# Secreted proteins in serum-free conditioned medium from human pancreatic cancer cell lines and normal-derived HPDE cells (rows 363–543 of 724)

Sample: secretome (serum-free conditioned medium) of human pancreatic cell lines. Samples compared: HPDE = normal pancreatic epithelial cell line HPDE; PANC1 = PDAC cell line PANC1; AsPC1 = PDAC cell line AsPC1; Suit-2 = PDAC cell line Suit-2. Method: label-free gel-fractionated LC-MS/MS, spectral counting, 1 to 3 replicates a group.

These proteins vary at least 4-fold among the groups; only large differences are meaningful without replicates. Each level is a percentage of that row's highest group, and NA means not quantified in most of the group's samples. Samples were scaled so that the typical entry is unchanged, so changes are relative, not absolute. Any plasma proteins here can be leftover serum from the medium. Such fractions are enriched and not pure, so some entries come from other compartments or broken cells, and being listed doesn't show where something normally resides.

| Gene name | Accession | Description | HPDE | PANC1 | AsPC1 | Suit-2 |
| --- | --- | --- | --- | --- | --- | --- |
| PRKDC | P78527 | DNA-dependent protein kinase catalytic subunit | 100 | 82 | NA | 9 |
| CDH1 | P12830 | Cadherin-1 | 100 | 32 | 100 | 6 |
| MAPK1 | P28482 | Mitogen-activated protein kinase 1 | 100 | 23 | 38 | 38 |
| B4GALT5/B4GALT6 | O43286 | Beta-1,4-galactosyltransferase 5 | 14 | 18 | 100 | 19 |
| EXT2 | Q93063 | Exostosin-2 | 10 | 23 | 100 | 82 |
| ANXA4 | P09525 | Annexin A4 | 19 | 36 | 100 | 60 |
| NQO1 | P15559 | NAD(P)H dehydrogenase [quinone] 1 | 14 | NA | 100 | NA |
| BTD | P43251 | Biotinidase | 10 | 54 | 100 | 85 |
| B3GNT3 | Q9Y2A9 | N-acetyllactosaminide beta-1,3-N-acetylglucosaminyltransferase 3 | 12 | NA | 100 | 28 |
| ADAM9 | Q13443 | Disintegrin and metalloproteinase domain-containing protein 9 | 15 | 59 | 100 | 50 |
| ATP6AP2 | O75787 | Renin receptor | 19 | 100 | 93 | 50 |
| NADSYN1 | Q6IA69 | Glutamine-dependent NAD(+) synthetase | 5 | NA | NA | 100 |
| HNRNPU | Q00839 | Heterogeneous nuclear ribonucleoprotein U | 44 | 9 | NA | 100 |
| DBNL | Q9UJU6 | Drebrin-like protein | 10 | 51 | 32 | 100 |
| GLA | P06280 | Alpha-galactosidase A | 15 | 79 | 71 | 100 |
| MCM6 | Q14566 | DNA replication licensing factor MCM6 | 20 | 14 | 8 | 100 |
| ALDH2 | P05091 | Aldehyde dehydrogenase, mitochondrial | 100 | NA | 8 | 3 |
| CS | O75390 | Citrate synthase, mitochondrial | 100 | 29 | 24 | 20 |
| AGL | P35573 | Glycogen debranching enzyme | 100 | 19 | 8 | 53 |
| RAD23B | P54727 | UV excision repair protein RAD23 homolog B | 100 | 10 | 16 | 59 |
| DLD | P09622 | Dihydrolipoyl dehydrogenase, mitochondrial | 100 | 19 | 24 | 20 |
| SUPT16H | Q9Y5B9 | FACT complex subunit SPT16 | 100 | 19 | NA | 76 |
| CLIP1 | P30622 | CAP-Gly domain-containing linker protein 1 | 15 | 100 | NA | 30 |
| GPRC5A | Q8NFJ5 | Retinoic acid-induced protein 3 | 7 | 100 | 24 | NA |
| BAIAP2 | Q9UQB8 | BAR/IMD domain-containing adapter protein 2 | NA | 100 | NA | 3 |
| PSMC2 | P35998 | 26S proteasome regulatory subunit 7 | 26 | 29 | 8 | 100 |
| PRMT5 | O14744 | Protein arginine N-methyltransferase 5 | 62 | 14 | NA | 100 |
| ISYNA1 | Q9NPH2 | Inositol-3-phosphate synthase 1 | 20 | 38 | 8 | 100 |
| EIF2A | Q9BY44 | Eukaryotic translation initiation factor 2A | 5 | 14 | NA | 100 |
| ME1 | P48163 | NADP-dependent malic enzyme | 71 | 72 | 8 | 100 |
| COL1A2 | P08123 | Collagen alpha-2(I) chain | 7 | 25 | 100 | 7 |
| NAGLU | P54802 | Alpha-N-acetylglucosaminidase | NA | 10 | 100 | 88 |
| LIPH | Q8WWY8 | Lipase member H | NA | 29 | 100 | 20 |
| PLBD1 | Q6P4A8 | Phospholipase B-like 1 | NA | NA | 100 | 14 |
| LSR | Q86X29 | Lipolysis-stimulated lipoprotein receptor | 57 | 93 | 100 | 3 |
| AMY2A | P04746 | Pancreatic alpha-amylase | 58 | 69 | 100 | 24 |
| EXT1 | Q16394 | Exostosin-1 | 10 | 29 | 100 | 27 |
| AVP/OXT | P01185 | Vasopressin-neurophysin 2-copeptin | 100 | 20 | 50 | 10 |
| CAT | P04040 | Catalase | 100 | 79 | 8 | 41 |
| PLS1 | Q14651 | Plastin-1 | 5 | 20 | 17 | 100 |
| EPB41L2 | O43491 | Band 4.1-like protein 2 | 16 | 100 | NA | 59 |
| EPHB4 | P54760 | Ephrin type-B receptor 4 | 16 | 100 | 17 | 21 |
| SLC16A3 | O15427 | Monocarboxylate transporter 4 | 5 | 100 | NA | NA |
| ATP6V1A | P38606 | V-type proton ATPase catalytic subunit A | 100 | 5 | NA | 83 |
| SHMT2 | P34897 | Serine hydroxymethyltransferase, mitochondrial | 100 | NA | 17 | 17 |
| OSMR | Q99650 | Oncostatin-M-specific receptor subunit beta | 16 | 31 | 17 | 100 |
| CANX | P27824 | Calnexin | 11 | 21 | NA | 100 |
| SLC7A5/SLC7A7 | Q01650 | Large neutral amino acids transporter small subunit 1 | 6 | 100 | NA | 7 |
| GNAI2/GNAT1/GNAT2/… | P04899 | Guanine nucleotide-binding protein G(i) subunit alpha-2 | 23 | 100 | 18 | 22 |
| NUCB2 | P80303 | Nucleobindin-2 | 23 | 100 | 9 | 62 |
| CD81 | P60033 | CD81 antigen | 6 | 100 | 45 | 11 |
| ADGRG6 | Q86SQ4 | Adhesion G-protein coupled receptor G6 | 17 | 100 | 45 | 22 |
| SCG2 | P13521 | Secretogranin-2 | 100 | NA | 9 | 4 |
| ACOT7/ACOT7L | O00154 | Cytosolic acyl coenzyme A thioester hydrolase | 100 | 16 | NA | 22 |
| PRDX4 | Q13162 | Peroxiredoxin-4 | 100 | 69 | 18 | 55 |
| NLN | Q9BYT8 | Neurolysin, mitochondrial | 52 | 11 | NA | 100 |
| USP5/USP13 | P45974 | Ubiquitin carboxyl-terminal hydrolase 5 | 34 | 16 | 18 | 100 |
| LRRFIP1/LRRFIP2 | Q32MZ4 | Leucine-rich repeat flightless-interacting protein 1 | 62 | 21 | 45 | 100 |
| CSDE1 | O75534 | Cold shock domain-containing protein E1 | NA | 11 | NA | 100 |
| COL17A1 | Q9UMD9 | Collagen alpha-1(XVII) chain | 51 | NA | 100 | 4 |
| HMGA1 | P17096 | High mobility group protein HMG-I/HMG-Y | 57 | 64 | 100 | 15 |
| CMBL | Q96DG6 | Carboxymethylenebutenolidase homolog | 11 | 43 | 100 | 37 |
| EFNA1 | P20827 | Ephrin-A1 | 17 | 80 | 100 | 7 |
| PCSK6 | P29122 | Proprotein convertase subtilisin/kexin type 6 | NA | 5 | 100 | 71 |
| XYLT1 | Q86Y38 | Xylosyltransferase 1 | 6 | NA | 100 | NA |
| NBL1 | P41271 | Neuroblastoma suppressor of tumorigenicity 1 | 11 | 38 | 100 | 19 |
| CORO1B | Q9BR76 | Coronin-1B | 23 | 70 | 100 | 67 |
| NAPRT | Q6XQN6 | Nicotinate phosphoribosyltransferase | 17 | NA | 100 | NA |
| POSTN | Q15063 | Periostin | 28 | 32 | 100 | 22 |
| ENO2 | P09104 | Gamma-enolase | 100 | 16 | NA | 19 |
| HK1/HKDC1 | P19367 | Hexokinase-1 | 100 | 11 | 19 | 99 |
| NRDC | O43847 | Nardilysin | 77 | 33 | 9 | 100 |
| RUVBL2 | Q9Y230 | RuvB-like 2 | 18 | 72 | 28 | 100 |
| HNRNPF | P52597 | Heterogeneous nuclear ribonucleoprotein F | 24 | 72 | 38 | 100 |
| RHOG | P84095 | Rho-related GTP-binding protein RhoG | 6 | 100 | 19 | NA |
| VASN | Q6EMK4 | Vasorin | 35 | 100 | 28 | 15 |
| GCN1 | Q92616 | Stalled ribosome sensor GCN1 | 6 | 100 | NA | NA |
| ERP44 | Q9BS26 | Endoplasmic reticulum resident protein 44 | 100 | 28 | 19 | 39 |
| STAT1 | P42224 | Signal transducer and activator of transcription 1-alpha/beta | 100 | 17 | NA | 43 |
| ATP5F1B | P06576 | ATP synthase F(1) complex subunit beta, mitochondrial | 100 | 6 | 10 | NA |
| IGSF1 | Q8N6C5 | Immunoglobulin superfamily member 1 | 100 | NA | 19 | NA |
| APEH | P13798 | Acylamino-acid-releasing enzyme | 100 | 22 | 76 | 85 |
| NMT1/NMT2 | P30419 | Glycylpeptide N-tetradecanoyltransferase 1 | 30 | 23 | NA | 100 |
| MCM2 | P49736 | DNA replication licensing factor MCM2 | 49 | 12 | 20 | 100 |
| ATP6V1B2/ATP6V1B1 | P21281 | V-type proton ATPase subunit B, brain isoform | 100 | 6 | NA | 20 |
| HAPLN3/HAPLN4 | Q96S86 | Hyaluronan and proteoglycan link protein 3 | NA | 100 | NA | 16 |
| RAP1B/RAP1BL | P61224 | Ras-related protein Rap-1b | 25 | 100 | 30 | 20 |
| NECTIN2 | Q92692 | Nectin-2 | 19 | 100 | 40 | 24 |
| ITGBL1 | O95965 | Integrin beta-like protein 1 | NA | 100 | 10 | 8 |
| SNRNP200 | O75643 | U5 small nuclear ribonucleoprotein 200 kDa helicase | 86 | 100 | NA | 24 |
| SHH/IHH | Q15465 | Sonic hedgehog protein | NA | 53 | 100 | 12 |
| BPNT1 | O95861 | 3'(2'),5'-bisphosphate nucleotidase 1 | 87 | 53 | 100 | 8 |
| SIAE | Q9HAT2 | Sialate O-acetylesterase | 6 | NA | 100 | NA |
| EIF5B | O60841 | Eukaryotic translation initiation factor 5B | 100 | 30 | 20 | 45 |
| PITHD1 | Q9GZP4 | PITH domain-containing protein 1 | 100 | 83 | 40 | 25 |
| NANS | Q9NR45 | N-acetylneuraminate-9-phosphate synthase | 100 | 24 | 10 | 33 |
| S100A2 | P29034 | Protein S100-A2 | 100 | 18 | 40 | 25 |
| PLTP | P55058 | Phospholipid transfer protein | 100 | 30 | 61 | 8 |
| MMP9 | P14780 | Matrix metalloproteinase-9 | 100 | NA | 10 | NA |
| FGFBP1 | Q14512 | Fibroblast growth factor-binding protein 1 | 100 | 6 | 50 | NA |
| UAP1 | Q16222 | UDP-N-acetylhexosamine pyrophosphorylase | 100 | 30 | NA | 16 |
| NAA15 | Q9BXJ9 | N-alpha-acetyltransferase 15, NatA auxiliary subunit | 90 | 24 | 20 | 100 |
| TFG | Q92734 | Protein TFG | 25 | 48 | 10 | 100 |
| GSPT1/GSPT2 | P15170 | Eukaryotic peptide chain release factor GTP-binding subunit ERF3A | 19 | 36 | 20 | 100 |
| SERPINB9 | P50453 | Serpin B9 | 6 | 6 | 71 | 100 |
| NECTIN1 | Q15223 | Nectin-1 | 100 | NA | 32 | 9 |
| PRDX5 | P30044 | Peroxiredoxin-5, mitochondrial | 66 | 100 | 64 | 22 |
| DNAJB11 | Q9UBS4 | DnaJ homolog subfamily B member 11 | 7 | 100 | NA | 65 |
| SEPTIN2 | Q15019 | Septin-2 | 20 | 100 | 95 | 95 |
| STOM | P27105 | Stomatin | NA | 100 | 21 | NA |
| LRP5/LRP5L | O75197 | Low-density lipoprotein receptor-related protein 5 | NA | 100 | NA | 9 |
| MEGF8 | Q7Z7M0 | Multiple epidermal growth factor-like domains protein 8 | NA | 100 | NA | 4 |
| INHBB | P09529 | Inhibin beta B chain | NA | 100 | NA | 4 |
| NES | P48681 | Nestin | NA | 100 | NA | 17 |
| XPNPEP1 | Q9NQW7 | Xaa-Pro aminopeptidase 1 | 20 | 13 | 21 | 100 |
| FUBP1 | Q96AE4 | Far upstream element-binding protein 1 | NA | 50 | 11 | 100 |
| IMPDH2 | P12268 | Inosine-5'-monophosphate dehydrogenase 2 | NA | 38 | 11 | 100 |
| LMNB2 | Q03252 | Lamin-B2 | 53 | 44 | 21 | 100 |
| EIF3I | Q13347 | Eukaryotic translation initiation factor 3 subunit I | 46 | 56 | 11 | 100 |
| SERBP1 | Q8NC51 | SERPINE1 mRNA-binding protein 1 | 13 | 88 | 85 | 100 |
| MAN2B2 | Q9Y2E5 | Epididymis-specific alpha-mannosidase | NA | 31 | 21 | 100 |
| RPL4 | P36578 | Large ribosomal subunit protein uL4 | 13 | 13 | NA | 100 |
| SF3A1 | Q15459 | Splicing factor 3A subunit 1 | 9 | 44 | 43 | 100 |
| TTLL12 | Q14166 | Tubulin--tyrosine ligase-like protein 12 | 53 | NA | 11 | 100 |
| CNPY2 | Q9Y2B0 | Protein canopy homolog 2 | 100 | 13 | 65 | 31 |
| NEDD8 | Q15843 | Ubiquitin-like protein NEDD8 | 100 | 63 | 11 | 35 |
| PPP5C | P53041 | Serine/threonine-protein phosphatase 5 | 100 | 38 | 22 | 75 |
| GAS6 | Q14393 | Growth arrest-specific protein 6 | 100 | 13 | 22 | NA |
| RSU1 | Q15404 | Ras suppressor protein 1 | 100 | 51 | 11 | 31 |
| CPPED1 | Q9BRF8 | Serine/threonine-protein phosphatase CPPED1 | 14 | 7 | 100 | 9 |
| CREG1 | O75629 | Protein CREG1 | 21 | NA | 100 | 32 |
| B3GALT5 | Q9Y2C3 | Beta-1,3-galactosyltransferase 5 | NA | NA | 100 | 14 |
| GBA1 | P04062 | Lysosomal acid glucosylceramidase | 21 | 59 | 100 | 100 |
| TNFRSF12A | Q9NP84 | Tumor necrosis factor receptor superfamily member 12A | 14 | 66 | 100 | 36 |
| HGFAC | Q04756 | Hepatocyte growth factor activator serine protease | NA | 59 | 100 | 18 |
| HSPA4L | O95757 | Heat shock 70 kDa protein 4L | 41 | 13 | NA | 100 |
| B4GALT4 | O60513 | Beta-1,4-galactosyltransferase 4 | NA | 13 | 22 | 100 |
| HNRNPH1 | P31943 | Heterogeneous nuclear ribonucleoprotein H | 14 | 52 | 56 | 100 |
| PSMC5 | P62195 | 26S proteasome regulatory subunit 8 | 34 | 52 | 11 | 100 |
| CPA4 | Q9UI42 | Carboxypeptidase A4 | 21 | 100 | NA | NA |
| CRIP2 | P52943 | Cysteine-rich protein 2 | NA | 100 | NA | 5 |
| AFDN | P55196 | Afadin | NA | 100 | NA | 5 |
| PITPNA | Q00169 | Phosphatidylinositol transfer protein alpha isoform | 100 | 20 | 34 | 23 |
| ALDH7A1 | P49419 | Alpha-aminoadipic semialdehyde dehydrogenase | 100 | NA | NA | 14 |
| UPP1 | Q16831 | Uridine phosphorylase 1 | 100 | 13 | 34 | 28 |
| LY75 | O60449 | Lymphocyte antigen 75 | 100 | 7 | NA | NA |
| PTGFRN | Q9P2B2 | Prostaglandin F2 receptor negative regulator | 100 | 14 | 46 | 38 |
| SERPINI1 | Q99574 | Neuroserpin | 100 | 75 | 35 | 14 |
| PPP1CA | P62136 | Serine/threonine-protein phosphatase PP1-alpha catalytic subunit | 100 | 75 | 23 | 99 |
| SSRP1 | Q08945 | FACT complex subunit SSRP1 | 100 | 34 | 12 | 52 |
| HDLBP | Q00341 | Vigilin | 7 | 34 | NA | 100 |
| DYNC1I2 | Q13409 | Cytoplasmic dynein 1 intermediate chain 2 | 22 | 62 | 23 | 100 |
| SF3A3 | Q12874 | Splicing factor 3A subunit 3 | NA | 21 | NA | 100 |
| RPS9 | P46781 | Small ribosomal subunit protein uS4 | NA | 21 | 12 | 100 |
| GALNT6 | Q8NCL4 | Polypeptide N-acetylgalactosaminyltransferase 6 | 14 | NA | NA | 100 |
| NOTCH2/NOTCH2NLA | Q04721 | Neurogenic locus notch homolog protein 2 | NA | 100 | 12 | 5 |
| RAB6A/RAB6C | P20340 | Ras-related protein Rab-6A | 45 | 100 | 48 | 20 |
| YKT6 | O15498 | Synaptobrevin homolog YKT6 | 30 | 100 | 24 | 25 |
| CPD | O75976 | Carboxypeptidase D | 15 | 100 | 24 | 20 |
| HLA-C | P10321 | HLA class I histocompatibility antigen, C alpha chain | 23 | 100 | 61 | 35 |
| EFHD2/EFHD1 | Q96C19 | EF-hand domain-containing protein D2 | 77 | 100 | 24 | 40 |
| HLA-B | P01889 | HLA class I histocompatibility antigen, B alpha chain | 15 | 100 | 24 | 20 |
| PDE5A | O76074 | cGMP-specific 3',5'-cyclic phosphodiesterase | 8 | 100 | 36 | NA |
| COL11A1 | P12107 | Collagen alpha-1(XI) chain | NA | 100 | 73 | 10 |
| SKP1 | P63208 | S-phase kinase-associated protein 1 | 83 | 100 | 85 | 25 |
| ARHGDIB | P52566 | Rho GDP-dissociation inhibitor 2 | 100 | NA | 12 | 85 |
| PSMD11 | O00231 | 26S proteasome non-ATPase regulatory subunit 11 | 76 | 43 | 24 | 100 |
| RPL26 | P61254 | Large ribosomal subunit protein uL24 | 19 | 29 | 12 | 100 |
| SARS1 | P49591 | Serine--tRNA ligase, cytoplasmic | 99 | 72 | 12 | 100 |
| EIF3G | O75821 | Eukaryotic translation initiation factor 3 subunit G | 38 | 51 | 24 | 100 |
| PAK2 | Q13177 | Serine/threonine-protein kinase PAK 2 | 23 | 72 | NA | 100 |
| PREPL | Q4J6C6 | Prolyl endopeptidase-like | 11 | NA | NA | 100 |
| SERPING1 | P05155 | Plasma protease C1 inhibitor | 15 | 43 | 24 | 100 |
| P3H1 | Q32P28 | Prolyl 3-hydroxylase 1 | 8 | 58 | 37 | 100 |
| PSMC6 | P62333 | 26S proteasome regulatory subunit 10B | 31 | 14 | NA | 100 |
| EIF4A2 | Q14240 | Eukaryotic initiation factor 4A-II | 100 | 29 | 25 | 15 |
| PFN2 | P35080 | Profilin-2 | 100 | 59 | 25 | 61 |
| GLRX3 | O76003 | Glutaredoxin-3 | 100 | 66 | 25 | 91 |
| DPP7 | Q9UHL4 | Dipeptidyl peptidase 2 | 8 | 7 | 100 | 41 |
| GFUS | Q13630 | GDP-L-fucose synthase | 16 | 37 | 100 | 46 |
| GALC | P54803 | Galactocerebrosidase | NA | 29 | 100 | 5 |